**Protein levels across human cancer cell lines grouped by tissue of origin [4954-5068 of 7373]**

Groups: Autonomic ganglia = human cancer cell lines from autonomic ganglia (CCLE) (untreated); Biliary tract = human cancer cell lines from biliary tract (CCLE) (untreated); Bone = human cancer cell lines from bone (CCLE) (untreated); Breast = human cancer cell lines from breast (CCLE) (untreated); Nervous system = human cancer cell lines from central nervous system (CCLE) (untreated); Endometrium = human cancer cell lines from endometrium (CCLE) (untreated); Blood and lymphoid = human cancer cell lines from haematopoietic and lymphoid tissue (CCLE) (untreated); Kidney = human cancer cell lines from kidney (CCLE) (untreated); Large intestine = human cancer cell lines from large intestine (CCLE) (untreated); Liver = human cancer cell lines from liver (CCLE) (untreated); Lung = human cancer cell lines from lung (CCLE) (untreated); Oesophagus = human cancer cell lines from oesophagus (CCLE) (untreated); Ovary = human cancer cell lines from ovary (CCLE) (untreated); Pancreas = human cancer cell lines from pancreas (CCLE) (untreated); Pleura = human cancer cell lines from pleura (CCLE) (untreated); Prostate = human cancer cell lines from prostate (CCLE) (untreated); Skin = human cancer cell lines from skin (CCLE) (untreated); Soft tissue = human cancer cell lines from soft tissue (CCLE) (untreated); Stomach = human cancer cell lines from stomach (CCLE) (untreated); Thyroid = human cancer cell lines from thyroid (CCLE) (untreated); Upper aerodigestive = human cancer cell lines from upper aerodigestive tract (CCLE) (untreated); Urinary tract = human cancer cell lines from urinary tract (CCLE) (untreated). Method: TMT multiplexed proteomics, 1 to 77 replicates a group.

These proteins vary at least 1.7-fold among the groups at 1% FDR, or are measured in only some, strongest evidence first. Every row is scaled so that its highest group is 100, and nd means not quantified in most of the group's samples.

Symbol,Name,Autonomic ganglia,Biliary tract,Bone,Breast,Nervous system,Endometrium,Blood and lymphoid,Kidney,Large intestine,Liver,Lung,Oesophagus,Ovary,Pancreas,Pleura,Prostate,Skin,Soft tissue,Stomach,Thyroid,Upper aerodigestive,Urinary tract
CDC45,Cell division control protein 45 homolog,44,nd,47,53,41,51,100,53,56,52,49,64,49,41,30,55,58,49,43,49,45,47
TCOF1,Treacle protein,97,57,61,59,36,100,69,56,68,72,66,99,82,82,75,71,63,63,60,36,89,82
UBL7,Ubiquitin-like protein 7,41,41,72,57,55,61,100,62,57,62,64,62,66,56,47,68,75,70,62,58,56,56
ARL6,ADP-ribosylation factor-like protein 6,100,nd,nd,27,42,37,28,30,34,26,32,34,31,30,62,32,45,28,29,31,20,38
MYO15B,Unconventional myosin-XVB,nd,nd,nd,31,nd,nd,nd,nd,100,50,nd,nd,nd,nd,nd,nd,nd,nd,nd,nd,nd,nd
SLC1A5,Neutral amino acid transporter B(0),68,57,68,63,59,72,43,73,52,78,59,90,52,58,36,31,48,48,82,100,68,76
KCNQ5,Potassium voltage-gated channel subfamily KQT member 5,nd,nd,67,nd,nd,23,nd,nd,nd,nd,nd,nd,nd,nd,100,nd,nd,nd,nd,nd,nd,nd
RPAIN,RPA-interacting protein,26,nd,56,63,64,97,100,49,59,70,67,59,54,45,23,63,62,60,65,64,47,62
CDC37,Hsp90 co-chaperone Cdc37,71,53,77,77,57,71,100,66,59,55,62,59,50,51,84,71,75,67,69,61,47,61
AZGP1,Zinc-alpha-2-glycoprotein,42,nd,41,60,60,38,29,39,100,36,39,27,35,67,94,54,48,48,71,39,42,28
PRDM2,PR domain zinc finger protein 2,83,71,100,59,38,51,65,36,51,48,51,77,73,65,33,58,58,53,59,36,79,71
ZC3H14,Zinc finger CCCH domain-containing protein 14,59,44,100,58,45,67,60,37,52,51,54,69,60,48,45,64,50,53,55,35,72,63
LPCAT3,Lysophospholipid acyltransferase 5,38,100,42,67,73,41,37,71,59,66,59,57,69,62,57,57,47,84,61,36,87,78
DMAC2L,"ATP synthase subunit s, mitochondrial",45,51,52,62,44,62,57,35,73,76,64,78,61,68,29,100,57,53,71,64,58,46
DYNC1I1,Cytoplasmic dynein 1 intermediate chain 1,64,nd,38,44,34,nd,100,nd,35,36,42,nd,34,nd,nd,22,50,50,nd,40,37,60
H3BV83,Uncharacterized protein,100,nd,nd,nd,nd,nd,nd,nd,99,nd,nd,nd,nd,nd,27,nd,87,46,nd,nd,nd,nd
SARS2,"Serine--tRNA ligase, mitochondrial",54,100,65,49,40,63,50,49,54,75,67,65,96,77,48,79,52,67,54,50,65,49
DRAP1,Dr1-associated corepressor,77,27,66,70,64,65,100,62,63,57,67,61,68,59,72,66,64,61,65,78,63,77
USP11,Ubiquitin carboxyl-terminal hydrolase 11,43,38,100,55,65,76,98,45,50,87,62,80,58,64,40,29,71,87,66,95,55,68
SLX9,Ribosome biogenesis protein SLX9 homolog,74,76,82,59,44,70,100,57,66,69,67,81,73,71,74,91,67,63,66,54,57,63
BBS2,BBSome complex member BBS2,nd,56,nd,nd,100,59,nd,nd,nd,nd,58,nd,nd,nd,51,44,nd,73,35,95,nd,nd
ISG15,Ubiquitin-like protein ISG15,19,15,34,29,24,23,22,29,28,29,25,22,37,59,25,69,19,25,23,25,100,51
EIF2B3,Translation initiation factor eIF2B subunit gamma,78,56,94,70,72,59,100,65,66,66,73,64,69,56,70,68,73,71,63,92,54,61
TOR1AIP1,Torsin-1A-interacting protein 1,93,92,70,76,82,90,64,63,66,85,80,88,69,94,40,57,100,75,85,68,100,73
EDEM1,ER degradation-enhancing alpha-mannosidase-like protein 1,nd,nd,50,nd,89,54,100,nd,nd,64,nd,nd,67,80,nd,37,nd,68,98,71,53,73
CHPF2,Chondroitin sulfate glucuronyltransferase,nd,28,33,41,60,38,35,46,32,42,41,30,47,34,25,42,45,51,38,100,42,42
SEC22A,Vesicle-trafficking protein SEC22a,43,61,64,44,53,43,35,44,47,48,53,52,55,51,nd,63,45,55,48,100,71,54
TTC33,Tetratricopeptide repeat protein 33,42,65,65,55,46,62,100,69,59,56,63,74,59,53,39,72,59,65,59,31,55,44
QPCTL,Glutaminyl-peptide cyclotransferase-like protein,42,54,35,48,62,51,44,59,44,60,49,45,53,49,34,44,64,44,55,100,46,46
FOCAD,Focadhesin,15,31,29,33,30,26,30,45,40,35,34,30,31,30,39,38,34,35,38,100,23,35
ANKRD28,Serine/threonine-protein phosphatase 6 regulatory ankyrin repeat subunit A,41,54,40,78,70,62,89,59,76,64,67,68,67,60,98,63,85,63,63,100,44,58
ENOSF1,Mitochondrial enolase superfamily member 1,48,nd,36,70,28,85,63,100,63,55,67,65,61,76,50,63,54,90,61,27,46,76
PPP1R21,Protein phosphatase 1 regulatory subunit 21,48,62,38,63,66,56,69,71,55,64,57,59,54,62,100,63,61,62,55,85,44,55
PTGR3,Prostaglandin reductase 3,100,74,33,52,50,60,47,35,61,39,59,44,45,51,52,59,64,61,62,58,40,53
BROX,BRO1 domain-containing protein BROX,96,83,44,100,64,67,84,100,88,67,68,67,54,84,77,85,73,63,75,65,60,75
SND1,Staphylococcal nuclease domain-containing protein 1,48,64,51,71,91,55,77,93,78,73,69,60,62,67,83,62,93,76,64,100,75,63
C16orf87,UPF0547 protein C16orf87,100,nd,53,42,40,51,90,nd,56,nd,nd,45,56,48,34,45,nd,54,nd,44,47,57
PITPNM1,Membrane-associated phosphatidylinositol transfer protein 1,37,68,41,74,70,61,52,100,61,70,77,64,79,74,81,30,52,68,56,86,94,91
EED,Polycomb protein EED,46,97,86,72,69,94,88,55,75,79,79,100,81,78,61,58,73,99,62,62,78,87
NIPSNAP2,Protein NipSnap homolog 2,36,100,41,44,44,47,28,33,43,42,45,57,46,41,37,62,50,32,49,37,63,42
EXOG,"Nuclease EXOG, mitochondrial",39,63,90,53,83,100,47,43,78,70,77,64,75,57,73,94,83,97,54,90,50,62
ARFIP2,Arfaptin-2,100,33,57,68,43,68,37,57,61,53,52,53,48,54,57,62,47,58,58,55,71,44
MRPS21,Small ribosomal subunit protein bS21m,100,97,75,62,49,75,43,63,64,74,81,78,79,74,81,63,73,75,66,79,94,63
FAM91A1,Protein FAM91A1,41,68,47,61,57,40,51,55,55,54,54,55,53,57,100,60,67,44,63,88,62,45
FUBP1,Far upstream element-binding protein 1,59,49,81,67,50,69,100,60,63,71,71,78,79,66,56,63,52,69,67,39,67,73
UBP1,Upstream-binding protein 1,51,51,81,75,65,65,100,52,82,64,65,88,64,64,94,82,78,95,74,73,61,70
VARS1,Valine--tRNA ligase,38,67,44,70,65,52,73,86,67,73,68,42,58,64,65,67,87,53,65,100,49,48
PON3,Serum paraoxonase/lactonase 3,nd,nd,nd,28,nd,nd,nd,24,30,100,63,29,nd,nd,19,18,20,nd,30,nd,37,22
KHDRBS1,"KH domain-containing, RNA-binding, signal transduction-associated protein 1",67,51,89,61,53,72,100,49,61,69,67,66,66,63,44,70,53,69,63,47,67,87
SLC6A9,Sodium- and chloride-dependent glycine transporter 1,nd,nd,47,53,nd,nd,nd,22,28,38,39,41,31,37,32,nd,18,nd,100,48,82,56
SLAIN2,SLAIN motif-containing protein 2,77,40,70,65,71,52,100,74,62,53,63,61,55,60,60,89,66,65,57,44,70,90
RAP1GAP,Rap1 GTPase-activating protein 1,nd,nd,100,49,nd,49,26,40,38,43,49,63,36,nd,39,84,42,21,54,nd,27,18
UTP20,Small subunit processome component 20 homolog,36,92,48,51,58,55,42,56,65,72,61,66,56,54,100,50,64,64,56,70,74,54
PFKFB4,"6-phosphofructo-2-kinase/fructose-2,6-bisphosphatase 4",30,84,41,45,52,40,66,46,47,45,43,38,32,48,81,64,100,48,38,38,49,50
COASY,Bifunctional coenzyme A synthase,66,79,50,71,69,53,100,82,100,77,72,67,55,69,83,65,82,48,94,98,79,58
NUCKS1,Nuclear ubiquitous casein and cyclin-dependent kinase substrate 1,58,48,62,70,28,40,80,52,60,39,43,47,45,45,27,100,54,51,60,23,43,51
STK35,Serine/threonine-protein kinase 35,nd,nd,nd,32,36,nd,nd,32,33,51,31,31,31,34,100,39,33,32,38,87,51,nd
KIF3A,Kinesin-like protein KIF3A,56,65,58,71,74,57,42,73,62,61,67,61,69,57,100,61,79,53,52,75,49,62
NASP,Nuclear autoantigenic sperm protein,56,46,100,57,42,65,67,50,42,58,55,58,70,44,40,38,42,64,46,43,54,89
H1-5,Histone H1.5,50,29,58,80,80,43,76,62,86,83,74,79,52,88,64,44,53,62,100,93,92,98
FAM133B,Protein FAM133B,nd,63,nd,62,40,56,100,65,90,71,66,63,53,52,38,67,62,nd,94,39,45,45
JPT2,Jupiter microtubule associated homolog 2,51,39,75,63,30,56,89,100,54,48,53,46,39,44,48,53,50,57,46,47,45,62
TRMT2A,tRNA (uracil-5-)-methyltransferase homolog A,100,43,61,58,68,60,86,69,65,75,69,60,67,57,65,58,96,53,65,68,56,65
CDC34,Ubiquitin-conjugating enzyme E2 R1,69,69,81,69,65,65,100,67,82,76,78,52,53,55,80,78,83,83,65,34,45,82
MRS2,"Magnesium transporter MRS2 homolog, mitochondrial",23,100,33,33,23,38,23,27,27,37,30,37,30,28,17,20,21,22,30,37,34,27
ECHS1,"Enoyl-CoA hydratase, mitochondrial",78,100,67,65,55,78,49,63,69,76,65,70,84,72,59,97,47,68,50,34,63,46
MTA1,Metastasis-associated protein MTA1,43,100,95,55,58,76,49,39,50,57,62,64,58,56,53,62,58,93,62,68,68,65
ZBTB17,Zinc finger and BTB domain-containing protein 17,99,69,100,57,50,53,82,38,44,66,51,43,47,45,40,36,48,47,48,44,59,54
ASAP3,"Arf-GAP with SH3 domain, ANK repeat and PH domain-containing protein 3",nd,nd,100,62,nd,nd,nd,36,34,nd,nd,nd,nd,nd,69,nd,41,86,50,nd,nd,nd
SOX1,Transcription factor SOX-1,56,nd,nd,nd,nd,nd,nd,nd,41,nd,83,100,nd,nd,30,nd,nd,nd,nd,nd,nd,nd
RRAGB,Ras-related GTP-binding protein B,41,35,35,58,72,40,49,70,43,42,51,40,61,48,100,38,64,46,59,82,52,52
GFM1,"Elongation factor G, mitochondrial",81,100,47,53,44,59,37,40,51,51,51,67,65,55,54,65,58,47,45,55,69,52
MTPAP,"Poly(A) RNA polymerase, mitochondrial",38,100,32,37,30,42,28,37,42,41,38,32,47,39,32,34,29,48,36,34,35,34
CHFR,E3 ubiquitin-protein ligase CHFR,nd,67,72,80,74,71,84,71,37,76,83,52,73,100,70,96,75,67,42,70,74,92
HAUS7,HAUS augmin-like complex subunit 7,53,43,76,54,68,67,100,87,57,56,59,59,59,44,60,67,64,56,50,50,50,68
RPN1,Dolichyl-diphosphooligosaccharide--protein glycosyltransferase subunit 1,50,69,78,72,91,69,40,68,64,74,65,70,67,69,61,60,63,89,72,100,74,77
TAF8,Transcription initiation factor TFIID subunit 8,81,48,89,69,50,77,100,47,68,72,70,79,70,78,47,71,59,65,74,43,76,69
FH,"Fumarate hydratase, mitochondrial",54,72,51,58,50,51,54,35,45,45,49,57,52,51,29,100,49,38,40,29,43,45
FRMPD3,FERM and PDZ domain-containing protein 3,nd,nd,nd,45,43,57,53,55,74,47,49,56,53,72,54,71,43,58,nd,22,100,52
WDTC1,WD and tetratricopeptide repeats protein 1,69,39,71,49,58,43,66,43,47,41,51,39,47,44,63,54,58,49,60,100,54,55
NONO,Non-POU domain-containing octamer-binding protein,78,50,100,63,57,93,68,51,58,68,74,82,74,62,57,82,63,73,58,53,71,76
PITRM1,"Presequence protease, mitochondrial",36,100,55,56,47,67,35,72,45,57,51,49,51,51,52,70,43,52,41,63,53,46
WDR70,WD repeat-containing protein 70,70,71,64,72,63,66,96,61,68,71,81,79,64,66,100,86,57,79,67,59,52,77
ISY1,Pre-mRNA-splicing factor ISY1 homolog,100,52,83,58,55,89,78,46,68,65,65,84,58,74,43,69,54,63,69,39,80,66
ARSD,Arylsulfatase D,nd,40,33,57,65,57,35,74,65,100,51,31,52,61,88,62,37,33,43,nd,45,38
COX17,Cytochrome c oxidase copper chaperone,22,52,46,40,54,47,58,34,51,46,56,69,70,58,36,100,65,27,63,49,61,57
MFGE8,Lactadherin,41,43,59,30,50,65,31,36,33,46,35,27,100,28,69,31,68,59,29,78,52,38
GLB1,Beta-galactosidase,39,86,57,71,96,81,43,49,62,71,57,51,61,61,60,49,74,66,61,100,39,67
EPC1,Enhancer of polycomb homolog 1,81,67,85,74,53,100,77,53,69,71,67,71,78,73,48,91,51,63,72,40,80,69
AKAP11,A-kinase anchor protein 11,59,49,97,65,100,70,72,60,62,49,56,58,56,67,36,68,76,72,61,60,60,60
RBM22,Pre-mRNA-splicing factor RBM22,99,64,100,73,54,98,71,62,70,71,72,84,79,78,64,72,58,66,67,62,78,80
LRRC58,Leucine-rich repeat-containing protein 58,14,20,34,nd,36,26,100,nd,nd,nd,nd,nd,nd,nd,18,63,nd,34,nd,23,nd,nd
IVNS1ABP,Influenza virus NS1A-binding protein,66,100,46,39,36,40,36,35,34,37,33,29,37,31,19,30,46,34,32,53,30,27
AKR1C2,Aldo-keto reductase family 1 member C2,21,nd,nd,15,nd,nd,nd,52,22,41,49,100,nd,nd,65,31,18,23,15,nd,nd,17
MT-CO2,Cytochrome c oxidase subunit 2,24,100,49,50,55,51,40,44,58,45,47,47,50,56,46,47,45,49,57,33,60,48
GFM2,"Ribosome-releasing factor 2, mitochondrial",100,95,78,49,57,79,46,61,59,66,68,66,63,68,90,67,57,78,55,57,87,62
FCHSD1,F-BAR and double SH3 domains protein 1,40,31,22,35,36,47,42,57,42,35,38,33,46,48,100,19,41,29,35,56,35,56
ACACA,Acetyl-CoA carboxylase 1,41,72,34,61,68,46,70,85,54,81,64,54,49,60,100,68,66,77,54,50,43,52
NCOA6,Nuclear receptor coactivator 6,70,36,100,60,53,50,92,51,70,60,55,66,57,62,35,74,57,57,62,32,70,78
RBM15B,Putative RNA-binding protein 15B,85,40,71,61,80,100,57,48,62,65,69,68,75,56,58,95,62,95,60,65,65,68
SAP130,Histone deacetylase complex subunit SAP130,75,47,100,69,54,85,81,49,70,70,65,75,69,64,44,74,61,57,67,46,72,78
PLCH1,"1-phosphatidylinositol 4,5-bisphosphate phosphodiesterase eta-1",33,51,59,56,94,100,35,51,57,67,59,63,64,56,48,67,62,67,61,76,59,62
NSMCE3,Non-structural maintenance of chromosomes element 3 homolog,81,81,65,59,68,72,92,56,74,74,74,74,71,77,60,62,64,85,72,84,100,66
SNRPG,Small nuclear ribonucleoprotein G,90,68,100,61,52,77,81,45,61,61,68,68,59,68,42,76,54,61,58,46,75,71
ANKRD49,Ankyrin repeat domain-containing protein 49,nd,36,47,nd,46,62,100,60,nd,63,nd,nd,63,59,nd,51,60,56,nd,44,nd,nd
CCDC102A,Coiled-coil domain-containing protein 102A,100,17,43,31,37,41,34,40,27,27,28,32,41,29,63,28,29,38,19,25,23,33
ZMYM3,Zinc finger MYM-type protein 3,63,85,100,76,58,78,87,46,64,87,71,73,80,66,40,61,64,75,74,74,48,81
ALG11,"GDP-Man:Man(3)GlcNAc(2)-PP-Dol alpha-1,2-mannosyltransferase",41,59,50,51,61,59,36,66,69,52,48,56,63,55,40,49,61,82,78,100,60,50
U2AF1,Splicing factor U2AF 35 kDa subunit,66,70,100,65,58,88,88,51,61,63,73,74,70,61,46,76,58,55,62,49,73,78
RCAN1,Calcipressin-1,51,41,48,59,69,51,100,57,55,58,59,43,nd,46,75,56,67,48,60,34,nd,67
POLE2,DNA polymerase epsilon subunit 2,37,38,100,53,39,71,53,28,48,55,54,70,49,54,41,57,45,66,47,31,59,59
POTEF,POTE ankyrin domain family member F,44,100,51,72,79,66,67,83,59,70,66,65,70,66,55,38,56,69,63,72,62,67
MAGEA4,Melanoma-associated antigen 4,64,53,53,43,44,38,45,36,33,35,44,100,47,30,34,36,41,43,35,24,73,76
TMEM205,Transmembrane protein 205,61,98,47,73,68,70,39,65,46,53,62,52,87,62,48,100,54,49,46,86,60,65
BIRC6,Dual E2 ubiquitin-conjugating enzyme/E3 ubiquitin-protein ligase BIRC6,41,62,45,60,68,51,76,72,61,55,62,52,59,54,100,64,70,63,57,62,42,47